**Polar metabolites in suspended particles across a cyclonic and anticyclonic eddy in the North Pacific Subtropical Gyre, at the surface and the deep chlorophyll maximum**

Seawater was collected at 25 m and at the deep chlorophyll maximum (about 100–125 m) at two stations inside a cyclonic eddy and two inside an anticyclonic eddy of the North Pacific Subtropical Gyre. Particles retained on a 0.2 µm filter, mostly the microbial plankton community, were extracted, and polar metabolites were quantified against standards as concentrations per volume of seawater. Cyclonic eddies lower sea level and lift deeper, nutrient-richer water toward the light. Anticyclonic eddies raise sea level and push that water down. The two eddies were sampled a few days apart.

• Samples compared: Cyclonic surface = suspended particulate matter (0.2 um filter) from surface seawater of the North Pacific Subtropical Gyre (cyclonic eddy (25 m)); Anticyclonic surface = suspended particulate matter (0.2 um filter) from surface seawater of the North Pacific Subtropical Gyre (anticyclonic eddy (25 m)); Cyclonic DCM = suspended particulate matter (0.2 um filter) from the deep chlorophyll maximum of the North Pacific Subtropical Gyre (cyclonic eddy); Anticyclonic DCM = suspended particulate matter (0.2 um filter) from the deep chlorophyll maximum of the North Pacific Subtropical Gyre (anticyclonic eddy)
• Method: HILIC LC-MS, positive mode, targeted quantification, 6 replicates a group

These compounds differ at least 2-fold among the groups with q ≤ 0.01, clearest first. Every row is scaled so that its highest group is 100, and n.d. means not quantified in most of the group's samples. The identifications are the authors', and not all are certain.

• Glutamine	Cyclonic surface = 100, Anticyclonic surface = 87, Cyclonic DCM = 14, Anticyclonic DCM = 20
• Dimethylsulfonioacetate	Cyclonic surface = 100, Anticyclonic surface = 44, Cyclonic DCM = 18, Anticyclonic DCM = 16
• Isoglutamic acid	Cyclonic surface = 31, Anticyclonic surface = 23, Cyclonic DCM = 100, Anticyclonic DCM = 83
• 5-Hydroxyectoine	Cyclonic surface = 73, Anticyclonic surface = 31, Cyclonic DCM = 82, Anticyclonic DCM = 100
• Guanine	Cyclonic surface = 90, Anticyclonic surface = 41, Cyclonic DCM = 100, Anticyclonic DCM = 86
• Trigonelline	Cyclonic surface = 100, Anticyclonic surface = 74, Cyclonic DCM = 38, Anticyclonic DCM = 38
• Proline betaine	Cyclonic surface = 100, Anticyclonic surface = 48, Cyclonic DCM = 43, Anticyclonic DCM = 40

Glutamine, dimethylsulfonioacetate, trigonelline and proline betaine are highest in surface particles from the cyclonic eddy. Glutamine is much lower at the deep chlorophyll maximum. Isoglutamic acid peaks at the deep chlorophyll maximum in both eddies. Particulate concentrations combine the amount of biomass with its composition and the makeup of the community, so they cannot be read as changes within single cells.